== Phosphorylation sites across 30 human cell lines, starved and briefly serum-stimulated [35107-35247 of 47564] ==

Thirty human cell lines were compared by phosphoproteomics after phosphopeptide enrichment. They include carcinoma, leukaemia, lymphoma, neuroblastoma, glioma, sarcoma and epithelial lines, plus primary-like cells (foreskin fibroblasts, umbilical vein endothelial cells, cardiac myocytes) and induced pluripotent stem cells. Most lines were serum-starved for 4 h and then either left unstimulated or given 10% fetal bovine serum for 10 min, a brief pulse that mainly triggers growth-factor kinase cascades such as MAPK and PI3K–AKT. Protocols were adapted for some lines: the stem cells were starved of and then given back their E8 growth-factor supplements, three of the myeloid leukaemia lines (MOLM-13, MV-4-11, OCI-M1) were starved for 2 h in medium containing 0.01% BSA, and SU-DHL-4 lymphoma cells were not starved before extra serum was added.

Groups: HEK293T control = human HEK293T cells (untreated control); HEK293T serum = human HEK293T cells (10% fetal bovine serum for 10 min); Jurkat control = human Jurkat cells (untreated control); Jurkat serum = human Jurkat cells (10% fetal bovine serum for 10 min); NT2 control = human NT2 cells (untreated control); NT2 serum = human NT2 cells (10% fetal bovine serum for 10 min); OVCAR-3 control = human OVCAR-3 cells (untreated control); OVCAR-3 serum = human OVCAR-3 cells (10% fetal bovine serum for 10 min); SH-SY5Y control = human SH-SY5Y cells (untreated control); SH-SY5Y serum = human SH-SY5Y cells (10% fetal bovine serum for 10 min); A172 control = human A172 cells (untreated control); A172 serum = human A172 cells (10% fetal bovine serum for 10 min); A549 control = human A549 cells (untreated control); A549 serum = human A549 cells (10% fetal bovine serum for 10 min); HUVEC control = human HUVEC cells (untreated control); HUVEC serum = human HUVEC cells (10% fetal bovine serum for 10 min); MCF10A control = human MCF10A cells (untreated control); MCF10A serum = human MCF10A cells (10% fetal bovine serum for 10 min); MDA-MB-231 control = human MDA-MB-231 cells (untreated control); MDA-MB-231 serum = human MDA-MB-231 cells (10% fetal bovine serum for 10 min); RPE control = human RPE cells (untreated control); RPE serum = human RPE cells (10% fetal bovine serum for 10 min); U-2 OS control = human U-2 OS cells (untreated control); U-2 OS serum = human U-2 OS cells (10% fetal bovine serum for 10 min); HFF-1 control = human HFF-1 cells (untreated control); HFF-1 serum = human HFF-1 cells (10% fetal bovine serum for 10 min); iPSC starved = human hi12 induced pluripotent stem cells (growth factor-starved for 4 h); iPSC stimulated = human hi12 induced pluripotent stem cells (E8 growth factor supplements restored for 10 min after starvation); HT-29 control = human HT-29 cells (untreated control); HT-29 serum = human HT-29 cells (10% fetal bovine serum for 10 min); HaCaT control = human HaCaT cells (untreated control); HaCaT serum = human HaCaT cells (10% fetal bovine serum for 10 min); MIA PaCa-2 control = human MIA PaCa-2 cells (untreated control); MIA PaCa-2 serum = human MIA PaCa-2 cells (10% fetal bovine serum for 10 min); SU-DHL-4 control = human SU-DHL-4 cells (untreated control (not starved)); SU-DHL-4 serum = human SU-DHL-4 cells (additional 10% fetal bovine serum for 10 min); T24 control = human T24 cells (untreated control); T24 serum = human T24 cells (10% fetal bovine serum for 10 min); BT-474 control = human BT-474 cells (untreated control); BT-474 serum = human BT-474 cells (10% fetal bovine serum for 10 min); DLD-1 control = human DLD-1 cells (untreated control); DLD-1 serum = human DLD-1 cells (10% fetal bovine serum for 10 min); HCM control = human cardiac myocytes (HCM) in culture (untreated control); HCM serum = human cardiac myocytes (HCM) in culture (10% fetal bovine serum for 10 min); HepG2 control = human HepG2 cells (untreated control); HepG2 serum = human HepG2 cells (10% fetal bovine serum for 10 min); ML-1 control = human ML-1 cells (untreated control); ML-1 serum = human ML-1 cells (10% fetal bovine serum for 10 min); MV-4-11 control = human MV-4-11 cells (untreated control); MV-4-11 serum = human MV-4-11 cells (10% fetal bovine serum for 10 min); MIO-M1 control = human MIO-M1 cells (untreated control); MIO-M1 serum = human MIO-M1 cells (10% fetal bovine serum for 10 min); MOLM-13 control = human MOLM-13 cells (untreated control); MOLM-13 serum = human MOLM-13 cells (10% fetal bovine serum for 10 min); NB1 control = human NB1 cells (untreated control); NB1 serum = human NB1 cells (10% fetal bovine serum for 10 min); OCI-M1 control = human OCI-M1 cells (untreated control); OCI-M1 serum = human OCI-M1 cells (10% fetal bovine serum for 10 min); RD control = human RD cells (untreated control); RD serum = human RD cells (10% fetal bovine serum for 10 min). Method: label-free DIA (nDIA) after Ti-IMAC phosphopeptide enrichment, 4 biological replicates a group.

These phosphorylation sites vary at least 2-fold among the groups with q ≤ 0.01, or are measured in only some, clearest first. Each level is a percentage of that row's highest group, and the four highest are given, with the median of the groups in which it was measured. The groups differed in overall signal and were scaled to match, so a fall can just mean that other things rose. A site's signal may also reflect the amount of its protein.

gene name	site	protein id	protein name	levels
EPN3	S506	Q9H201	Epsin-3	BT-474 serum (100), BT-474 control (89), OVCAR-3 serum (12), OVCAR-3 control (10)
PTK2B	S361	Q14289	Protein-tyrosine kinase 2-beta	SU-DHL-4 control (100), SU-DHL-4 serum (76), MV-4-11 serum (17), MOLM-13 control (15), median of 6 (15)
HOOK1	S167	Q9UJC3	Protein Hook homolog 1	DLD-1 control (100), DLD-1 serum (42), OCI-M1 control (25), OCI-M1 serum (1)
TBC1D10A	S489	Q9BXI6	TBC1 domain family member 10A	RPE serum (100), HFF-1 serum (51), HCM serum (26), ML-1 serum (24), median of 12 (8)
SYK	Y74	P43405	Tyrosine-protein kinase SYK	SU-DHL-4 control (100), SU-DHL-4 serum (98), MV-4-11 serum (89), MV-4-11 control (2)
FMNL2	S406	Q96PY5	Formin-like protein 2	MIA PaCa-2 serum (100), MIA PaCa-2 control (78), HepG2 serum (65), HepG2 control (31), median of 8 (9)
CHAMP1	T149	Q96JM3	Chromosome alignment-maintaining phosphoprotein 1	NB1 serum (100), NB1 control (57), NT2 serum (34), SH-SY5Y control (33), median of 8 (28)
PLCE1	S1182	Q9P212	1-phosphatidylinositol 4,5-bisphosphate phosphodiesterase epsilon-1	OVCAR-3 control (100), OVCAR-3 serum (83), A549 serum (12), A549 control (10), median of 6 (10)
RNF214	S51	Q8ND24	RING finger protein 214	HCM serum (100), ML-1 serum (73), HepG2 serum (45), DLD-1 serum (18), median of 8 (16)
NRF1	S102	Q16656	Nuclear respiratory factor 1	SU-DHL-4 control (100), MOLM-13 control (26), MOLM-13 serum (21), SU-DHL-4 serum (21), median of 6 (21)
MAP2	S881	P11137	Microtubule-associated protein 2	NB1 control (100), NB1 serum (90), U-2 OS serum (67), RD serum (58), median of 10 (31)
PRRC2A	S1014	P48634	Protein PRRC2A	NT2 control (100), HaCaT control (90), MIA PaCa-2 control (75), HEK293T control (67), median of 20 (39)
PDE3B	Y565	Q13370	cGMP-inhibited 3',5'-cyclic phosphodiesterase 3B	MV-4-11 serum (100), MV-4-11 control (97), HT-29 serum (27), MOLM-13 control (25), median of 8 (25)
OGFOD1	S371	Q8N543	Prolyl 3-hydroxylase OGFOD1	NT2 serum (100), SH-SY5Y serum (30), HEK293T control (26), SH-SY5Y control (20), median of 14 (17)
DPYSL4	S521	O14531	Dihydropyrimidinase-related protein 4	SH-SY5Y serum (100), SH-SY5Y control (94), NB1 serum (5), NB1 control (3)
SSH2	S1099	Q76I76	Protein phosphatase Slingshot homolog 2	NB1 control (100), NB1 serum (88), A172 serum (33), A172 control (<1)
MAGI2	S686	Q86UL8	Membrane-associated guanylate kinase, WW and PDZ domain-containing protein 2	iPSC stimulated (100), iPSC starved (93), HFF-1 serum (51), MIO-M1 control (41), median of 12 (20)
RAI14	T908	Q9P0K7	Ankycorbin	HUVEC serum (100), HUVEC control (1)
TET3	Y1438	O43151	Methylcytosine dioxygenase TET3	BT-474 serum (100), Jurkat control (75), OVCAR-3 control (73), Jurkat serum (69), median of 8 (52)
ACBD3	S393	Q9H3P7	Golgi resident protein GCP60	SU-DHL-4 control (100), OCI-M1 serum (83), MOLM-13 serum (82), SU-DHL-4 serum (79), median of 8 (73)
WAC	S523	Q9BTA9	WW domain-containing adapter protein with coiled-coil	BT-474 serum (100), OCI-M1 serum (92), ML-1 control (90), BT-474 control (84), median of 58 (59)
WAC	T244	Q9BTA9	WW domain-containing adapter protein with coiled-coil	NB1 control (100), SH-SY5Y control (82), SH-SY5Y serum (78), NB1 serum (75), median of 24 (31)
ARID5B	S653	Q14865	AT-rich interactive domain-containing protein 5B	HCM control (100), ML-1 serum (92), ML-1 control (83), BT-474 control (82), median of 8 (48)
KIF1A	S1477	Q12756	Kinesin-like protein KIF1A	iPSC starved (100), iPSC stimulated (34), NT2 control (14), NT2 serum (7), median of 6 (7)
HAL	S635	P42357	Histidine ammonia-lyase	HepG2 serum (100), HepG2 control (97), MV-4-11 serum (83), MV-4-11 control (70), median of 6 (70)
ESYT2	S513	A0FGR8	Extended synaptotagmin-2	Jurkat serum (100), Jurkat control (99), NB1 control (5), NB1 serum (4)
KNDC1	S985	Q76NI1	Kinase non-catalytic C-lobe domain-containing protein 1	NT2 control (100), NT2 serum (1)
NYAP2	S120	Q9P242	Neuronal tyrosine-phosphorylated phosphoinositide-3-kinase adapter 2	OVCAR-3 control (100), OVCAR-3 serum (2)
FARSA	T190	Q9Y285	Phenylalanine--tRNA ligase alpha subunit	iPSC stimulated (100), MIA PaCa-2 serum (93), RPE control (31), HCM control (22), median of 16 (19)
DCAF11	S7	Q8TEB1	DDB1- and CUL4-associated factor 11	HaCaT serum (100), ML-1 serum (85), MIA PaCa-2 serum (45), T24 control (26), median of 8 (17)
ERCC6L	S946	Q2NKX8	DNA excision repair protein ERCC-6-like	U-2 OS serum (100), U-2 OS control (<1)
ADIPOR2	S37	Q86V24	Adiponectin receptor protein 2	MOLM-13 serum (100), OCI-M1 control (80), MOLM-13 control (73), OCI-M1 serum (43), median of 14 (15)
EPPK1	T3255	P58107	Epiplakin	BT-474 control (100), BT-474 serum (86), ML-1 serum (17), ML-1 control (9)
RSF1	S516	Q96T23	Remodeling and spacing factor 1	OVCAR-3 control (100), OVCAR-3 serum (85), NT2 serum (26), iPSC starved (21), median of 8 (19)
ATAD2B	S1126	Q9ULI0	ATPase family AAA domain-containing protein 2B	BT-474 serum (100), iPSC stimulated (98), HEK293T control (94), BT-474 control (88), median of 12 (43)
ARHGEF25	S522	Q86VW2	Rho guanine nucleotide exchange factor 25	HFF-1 control (100), SH-SY5Y control (18), SH-SY5Y serum (12), MIA PaCa-2 control (12), median of 6 (12)
TSG101	S309	Q99816	Tumor susceptibility gene 101 protein	MOLM-13 serum (100), MOLM-13 control (78), OCI-M1 serum (52), OCI-M1 control (43), median of 8 (21)
MOCS3	S331	O95396	Adenylyltransferase and sulfurtransferase MOCS3	ML-1 control (100), MOLM-13 serum (75), MOLM-13 control (65), ML-1 serum (11), median of 6 (11)
SPICE1	S680	Q8N0Z3	Spindle and centriole-associated protein 1	OVCAR-3 control (100), iPSC starved (81), DLD-1 serum (77), iPSC stimulated (70), median of 12 (50)
SART3	T657	Q15020	Spliceosome associated factor 3, U4/U6 recycling protein	ML-1 serum (100), ML-1 control (46), iPSC starved (34), iPSC stimulated (27), median of 10 (14)
SASH1	Y153	O94885	SAM and SH3 domain-containing protein 1	MV-4-11 control (100), MV-4-11 serum (44), MOLM-13 control (7), MOLM-13 serum (2)
SOX6	S411	P35712	Transcription factor SOX-6	HepG2 control (100), HepG2 serum (63), RD serum (55), RD control (42), median of 12 (21)
EPS8L3	T511	Q8TE67	Epidermal growth factor receptor kinase substrate 8-like protein 3	HT-29 control (100), DLD-1 control (97), HT-29 serum (66), HepG2 control (60), median of 8 (14)
UBQLN4	T117	Q9NRR5	Ubiquilin-4	SH-SY5Y serum (100), SH-SY5Y control (1)
SPATS2L	T201	Q9NUQ6	SPATS2-like protein	iPSC stimulated (100), T24 control (25), T24 serum (14), RD control (6), median of 8 (4)
BNIP3	S86	Q12983	BCL2/adenovirus E1B 19 kDa protein-interacting protein 3	T24 serum (100), HEK293T control (99), SH-SY5Y control (89), OVCAR-3 control (70), median of 12 (38)
RAB13	S186	P51153	Ras-related protein Rab-13	MCF10A control (100), A172 control (99), HT-29 control (94), MCF10A serum (60), median of 12 (40)
SRCAP	S1117	Q6ZRS2	Helicase SRCAP	BT-474 serum (100), BT-474 control (72), HT-29 control (59), A172 control (56), median of 18 (16)
PLCB1	S564	Q9NQ66	1-phosphatidylinositol 4,5-bisphosphate phosphodiesterase beta-1	HepG2 control (100), HepG2 serum (78), T24 control (26), BT-474 serum (14), median of 12 (7)
ARID4A	S74	P29374	AT-rich interactive domain-containing protein 4A	SU-DHL-4 control (100), SU-DHL-4 serum (79), MOLM-13 serum (20), MOLM-13 control (17), median of 6 (17)
TAOK3	S421	Q9H2K8	Serine/threonine-protein kinase TAO3	MV-4-11 serum (100), MV-4-11 control (83), SU-DHL-4 serum (71), MOLM-13 serum (38), median of 12 (26)
SBF2	S1167	Q86WG5	Myotubularin-related protein 13	HCM serum (100), SH-SY5Y serum (70), HCM control (41), SH-SY5Y control (34), median of 8 (11)
GLYCTK	S60	Q8IVS8	Glycerate kinase	HepG2 control (100), HepG2 serum (97), SU-DHL-4 control (4), SU-DHL-4 serum (3)
WDCP	S686	Q9H6R7	WD repeat and coiled-coil-containing protein	iPSC stimulated (100), iPSC starved (94), OVCAR-3 serum (60), SH-SY5Y serum (59), median of 10 (48)
PSRC1	S22	Q6PGN9	Proline/serine-rich coiled-coil protein 1	iPSC stimulated (100), iPSC starved (19), OCI-M1 serum (4), OCI-M1 control (2)
EPS8	S815	Q12929	Epidermal growth factor receptor kinase substrate 8	HCM serum (100), HCM control (88), RPE serum (78), RD serum (70), median of 20 (20)
KRBA1	S231	A5PL33	Protein KRBA1	Jurkat serum (100), T24 serum (28), OVCAR-3 control (23), OVCAR-3 serum (23), median of 10 (20)
MKNK2	S231	Q9HBH9	MAP kinase-interacting serine/threonine-protein kinase 2	BT-474 serum (100), BT-474 control (72), OVCAR-3 serum (30), MV-4-11 control (22), median of 12 (17)
MADD	S1270	Q8WXG6	MAP kinase-activating death domain protein	HT-29 control (100), NB1 control (51), HaCaT control (45), HT-29 serum (45), median of 18 (22)
DENND6A	T579	Q8IWF6	Protein DENND6A	HFF-1 control (100), SU-DHL-4 control (95), SU-DHL-4 serum (76), A549 control (46), median of 14 (27)
ANK2	S1940	Q01484	Ankyrin-2	NB1 serum (100), NB1 control (98), SH-SY5Y control (15), SH-SY5Y serum (13), median of 6 (13)
LZTS3	S223	O60299	Leucine zipper putative tumor suppressor 3	HT-29 serum (100), HT-29 control (57), HepG2 control (4), HepG2 serum (2)
CEP170	T1399 and/or T1401	Q5SW79	Centrosomal protein of 170 kDa	A172 serum (100), RD serum (75), A172 control (74), RD control (73), median of 10 (54)
USP10	S5	Q14694	Ubiquitin carboxyl-terminal hydrolase 10	MIA PaCa-2 control (100), MIA PaCa-2 serum (59), HepG2 control (47), OCI-M1 serum (43), median of 14 (21)
SIK3	S225	Q9Y2K2	Serine/threonine-protein kinase SIK3	OCI-M1 serum (100), BT-474 serum (92), MDA-MB-231 serum (48), MDA-MB-231 control (24), median of 14 (10)
IQSEC1	S797	Q6DN90	IQ motif and SEC7 domain-containing protein 1	HepG2 control (100), SU-DHL-4 control (76), SU-DHL-4 serum (69), HepG2 serum (39), median of 10 (31)
AKAP11	S271	Q9UKA4	A-kinase anchor protein 11	HCM serum (100), NB1 control (45), NB1 serum (44), HCM control (43), median of 6 (43)
EPPK1	T4856	P58107	Epiplakin	BT-474 control (100), BT-474 serum (86), ML-1 serum (18), ML-1 control (9)
UTP3	S396	Q9NQZ2	Something about silencing protein 10	Jurkat control (100), Jurkat serum (2)
LATS1	S569	O95835	Serine/threonine-protein kinase LATS1	RPE serum (100), MIO-M1 serum (42), RPE control (5), MIO-M1 control (4)
PCDHB8	S797	Q9UN66	Protocadherin beta-8	U-2 OS serum (100), ML-1 control (71), U-2 OS control (67), A172 control (67), median of 8 (49)
KMT2A	Y3046	Q03164	Histone-lysine N-methyltransferase 2A	HFF-1 serum (100), HFF-1 control (2)
EPPK1	T2724	P58107	Epiplakin	BT-474 control (100), BT-474 serum (86), ML-1 serum (18), ML-1 control (9)
DOK2	Y139	O60496	Docking protein 2	MV-4-11 control (100), MOLM-13 control (66), MV-4-11 serum (55), MOLM-13 serum (40), median of 6 (40)
ANXA1	Y39	P04083	Annexin A1	MCF10A control (100), MCF10A serum (62), HCM control (17), MIO-M1 serum (3), median of 6 (3)
NCOA6	T1103	Q14686	Nuclear receptor coactivator 6	BT-474 serum (100), BT-474 control (82), SH-SY5Y control (50), RD control (34), median of 12 (25)
SVIL	S1717	O95425	Supervillin	HCM serum (100), HCM control (4), RPE serum (1), RPE control (1)
PLEKHA5	S1098	Q9HAU0	Pleckstrin homology domain-containing family A member 5	NT2 serum (100), MDA-MB-231 control (94), NT2 control (90), MDA-MB-231 serum (1)
PHLDB2	S95	Q86SQ0	Pleckstrin homology-like domain family B member 2	HCM control (100), HaCaT control (88), HCM serum (65), OVCAR-3 control (52), median of 8 (36)
HCN4	S935	Q9Y3Q4	Potassium/sodium hyperpolarization-activated cyclic nucleotide-gated channel 4	NT2 control (100), NT2 serum (70), iPSC stimulated (14), NB1 serum (11), median of 6 (11)
MIS18BP1	S695	Q6P0N0	Mis18-binding protein 1	MOLM-13 control (100), iPSC starved (88), iPSC stimulated (73), MV-4-11 serum (41), median of 12 (23)
CUL7	S350	Q14999	Cullin-7	ML-1 serum (100), ML-1 control (39), HEK293T serum (28), RD serum (28), median of 12 (15)
GPKOW	T138	Q92917	G-patch domain and KOW motifs-containing protein	SU-DHL-4 serum (100), Jurkat control (80), SU-DHL-4 control (76), HEK293T control (39), median of 18 (20)
EPPK1	T4323	P58107	Epiplakin	BT-474 control (100), BT-474 serum (86), ML-1 serum (17), ML-1 control (9)
MYRIP	S328	Q8NFW9	Rab effector MyRIP	NB1 control (100), NB1 serum (74), BT-474 serum (7), BT-474 control (6), median of 6 (6)
PLCG1	Y771	P19174	1-phosphatidylinositol 4,5-bisphosphate phosphodiesterase gamma-1	HUVEC serum (100), HUVEC control (58), BT-474 control (43), T24 serum (37), median of 14 (24)
TNS4	S404	Q8IZW8	Tensin-4	MCF10A serum (100), HaCaT control (53), DLD-1 control (44), MCF10A control (41), median of 10 (35)
CAMKK2	S133	Q96RR4	Calcium/calmodulin-dependent protein kinase kinase 2	MOLM-13 control (100), MOLM-13 serum (65), HT-29 serum (12), HT-29 control (2)
RELB	S221	Q01201	Transcription factor RelB	SU-DHL-4 control (100), SU-DHL-4 serum (50), OCI-M1 control (21), OCI-M1 serum (21), median of 8 (9)
IGSF9	T972	Q9P2J2	Protein turtle homolog A	OVCAR-3 control (100), OVCAR-3 serum (50), BT-474 control (32), BT-474 serum (30), median of 18 (8)
EPHA2	Y628	P29317	Ephrin type-A receptor 2	MIA PaCa-2 serum (100), MIA PaCa-2 control (95), MDA-MB-231 serum (90), MDA-MB-231 control (82), median of 8 (19)
SCML2	T581	Q9UQR0	Sex comb on midleg-like protein 2	MIA PaCa-2 serum (100), MIA PaCa-2 control (1)
MCC	S120	P23508	Colorectal mutant cancer protein	HaCaT control (100), HaCaT serum (67), NB1 serum (7), NB1 control (3)
GCC2	T14	Q8IWJ2	GRIP and coiled-coil domain-containing protein 2	DLD-1 control (100), DLD-1 serum (94), OCI-M1 control (4), OCI-M1 serum (3)
RRP12	T77	Q5JTH9	RRP12-like protein	U-2 OS serum (100), OCI-M1 serum (70), Jurkat control (69), OCI-M1 control (58), median of 18 (27)
FMNL3	S191	Q8IVF7	Formin-like protein 3	U-2 OS serum (100), ML-1 serum (35), U-2 OS control (35), MDA-MB-231 serum (22), median of 10 (14)
RPS6KC1	S872	Q96S38	Ribosomal protein S6 kinase delta-1	SH-SY5Y control (100), OVCAR-3 control (74), HT-29 serum (73), MIA PaCa-2 serum (56), median of 20 (27)
TRIM29	S67	Q14134	Tripartite motif-containing protein 29	HaCaT serum (100), HaCaT control (79), MCF10A serum (43), MCF10A control (31), median of 8 (12)
SOX9	Y503	P48436	Transcription factor SOX-9	U-2 OS serum (100), U-2 OS control (66), HT-29 control (60), A172 control (44), median of 18 (18)
NR1D1	S278	P20393	Nuclear receptor subfamily 1 group D member 1	U-2 OS serum (100), U-2 OS control (1)
ROBO1	S1492	Q9Y6N7	Roundabout homolog 1	NB1 control (100), NB1 serum (96), RD serum (78), MIO-M1 serum (54), median of 34 (13)
NGDN	S121	Q8NEJ9	Neuroguidin	SU-DHL-4 control (100), SU-DHL-4 serum (87), MOLM-13 control (66), MOLM-13 serum (40), median of 8 (34)
FRY	T530	Q5TBA9	Protein furry homolog	HFF-1 serum (100), MV-4-11 control (91), HFF-1 control (82), MV-4-11 serum (78), median of 14 (33)
SMN1	S31	Q16637	Survival motor neuron protein	MIA PaCa-2 control (100), MIA PaCa-2 serum (81), DLD-1 serum (78), HepG2 control (73), median of 14 (35)
ARHGEF12	S1331	Q9NZN5	Rho guanine nucleotide exchange factor 12	BT-474 control (100), BT-474 serum (99), T24 serum (77), ML-1 serum (33), median of 10 (10)
PROB1	S40	E7EW31	Proline-rich basic protein 1	RD control (100), RD serum (83), HFF-1 control (8), HFF-1 serum (6)
MARK2	S471	Q7KZI7	Serine/threonine-protein kinase MARK2	BT-474 serum (100), HUVEC serum (98), SU-DHL-4 serum (95), BT-474 control (86), median of 10 (62)
AFF2	T975	P51816	AF4/FMR2 family member 2	SU-DHL-4 control (100), SU-DHL-4 serum (77), Jurkat serum (4), Jurkat control (4)
OSBPL8	T54	Q9BZF1	Oxysterol-binding protein-related protein 8	HaCaT control (100), HT-29 serum (63), HT-29 control (48), SU-DHL-4 serum (48), median of 6 (48)
SOAT1	S16	P35610	Sterol O-acyltransferase 1	T24 serum (100), MIA PaCa-2 control (60), MIA PaCa-2 serum (51), HaCaT serum (35), median of 12 (14)
SYNRG	S789	Q9UMZ2	Synergin gamma	Jurkat control (100), Jurkat serum (2)
RIMS1	S1252	Q86UR5	Regulating synaptic membrane exocytosis protein 1	OVCAR-3 control (100), RPE control (80), OVCAR-3 serum (75), T24 control (61), median of 12 (50)
SMG1	S142	Q96Q15	Serine/threonine-protein kinase SMG1	HT-29 control (100), HT-29 serum (65), HaCaT serum (29), MIA PaCa-2 control (28), median of 14 (24)
CLMN	S443	Q96JQ2	Calmin	BT-474 control (100), BT-474 serum (78), OVCAR-3 serum (53), OVCAR-3 control (38), median of 8 (5)
KDM3A	T352	Q9Y4C1	Lysine-specific demethylase 3A	BT-474 serum (100), BT-474 control (27), iPSC starved (17), iPSC stimulated (11), median of 8 (9)
ZNF469	S2894	Q96JG9	Zinc finger protein 469	HFF-1 serum (100), HCM serum (58), MIO-M1 serum (52), HFF-1 control (44), median of 10 (32)
LMTK2	S886	Q8IWU2	Serine/threonine-protein kinase LMTK2	HaCaT control (100), HaCaT serum (95), SH-SY5Y control (72), Jurkat control (54), median of 12 (16)
DOCK10	S1241	Q96BY6	Dedicator of cytokinesis protein 10	RD control (100), RD serum (85), MOLM-13 control (59), Jurkat control (47), median of 10 (44)
SRRM2	S436	Q9UQ35	Serine/arginine repetitive matrix protein 2	iPSC starved (100), MOLM-13 control (97), MIA PaCa-2 control (97), RD control (96), median of 44 (30)
TESPA1	S278	A2RU30	Protein TESPA1	SU-DHL-4 serum (100), SU-DHL-4 control (88), OCI-M1 control (12), OCI-M1 serum (10), median of 6 (10)
ARHGAP33	S636	O14559	Rho GTPase-activating protein 33	SH-SY5Y control (100), iPSC starved (71), MIO-M1 control (55), iPSC stimulated (53), median of 18 (9)
MAP3K20	S757	Q9NYL2	Mitogen-activated protein kinase kinase kinase 20	RD serum (100), DLD-1 control (21), RD control (8), DLD-1 serum (2)
CUX1	T374	P39880	Homeobox protein cut-like 1	SU-DHL-4 serum (100), SH-SY5Y serum (62), SU-DHL-4 control (29), SH-SY5Y control (10), median of 8 (9)
TPMT	S229	P51580	Thiopurine S-methyltransferase	SU-DHL-4 serum (100), OVCAR-3 serum (34), OVCAR-3 control (33), SU-DHL-4 control (32), median of 12 (12)
TRA2B	Y268	P62995	Transformer-2 protein homolog beta	SH-SY5Y control (100), SH-SY5Y serum (81), OVCAR-3 serum (62), SU-DHL-4 serum (32), median of 12 (16)
KIAA0586	S183	Q9BVV6	Protein TALPID3	Jurkat control (100), HEK293T serum (10), Jurkat serum (3), HEK293T control (1)
PARP14	S444	Q460N5	Protein mono-ADP-ribosyltransferase PARP14	MCF10A control (100), MCF10A serum (93), U-2 OS control (41), HT-29 serum (41), median of 18 (20)
SALL2	S797	Q9Y467	Sal-like protein 2	iPSC stimulated (100), iPSC starved (25), NT2 serum (16), NT2 control (3)
ANXA13	S10	P27216	Annexin A13	HT-29 serum (100), HT-29 control (91), A549 control (11), A549 serum (9)
NIPBL	S352	Q6KC79	Nipped-B-like protein	A172 serum (100), MCF10A control (87), MCF10A serum (9), A172 control (9), median of 10 (5)
EMD	Y161	P50402	Emerin	MV-4-11 control (100), MV-4-11 serum (65), MIO-M1 serum (13), MIO-M1 control (8)
IQGAP1	Y17	P46940	Ras GTPase-activating-like protein IQGAP1	OVCAR-3 control (100), OVCAR-3 serum (97), SU-DHL-4 control (7), SU-DHL-4 serum (7)
AMOT	S1041	Q4VCS5	Angiomotin	HEK293T serum (100), MIO-M1 serum (94), HaCaT serum (67), HEK293T control (59), median of 8 (37)
ZNF22	S42	P17026	Zinc finger protein 22	MV-4-11 control (100), MV-4-11 serum (84), T24 serum (52), MOLM-13 control (26), median of 6 (26)
STC2	S250	O76061	Stanniocalcin-2	RD serum (100), BT-474 control (30), T24 control (25), RD control (11), median of 8 (8)
HDAC9	Y177	Q9UKV0	Histone deacetylase 9	NB1 control (100), MIA PaCa-2 control (95), MIA PaCa-2 serum (83), NT2 serum (77), median of 12 (30)
VCL	T1061	P18206	Vinculin	HCM control (100), HCM serum (97), RD control (48), HUVEC control (42), median of 8 (37)
CBX2	T230	Q14781	Chromobox protein homolog 2	Jurkat serum (100), HEK293T serum (66), HEK293T control (59), OCI-M1 control (46), median of 10 (8)
ARFGEF3	S2079	Q5TH69	Brefeldin A-inhibited guanine nucleotide-exchange protein 3	RD control (100), RD serum (98), MDA-MB-231 serum (93), BT-474 control (60), median of 6 (60)
STARD13	T579	Q9Y3M8	StAR-related lipid transfer protein 13	HCM control (100), HepG2 control (34), ML-1 serum (31), HUVEC serum (29), median of 14 (7)
NEFH	S63	P12036	Neurofilament heavy polypeptide	RD serum (100), MOLM-13 control (53), MOLM-13 serum (4), RD control (2)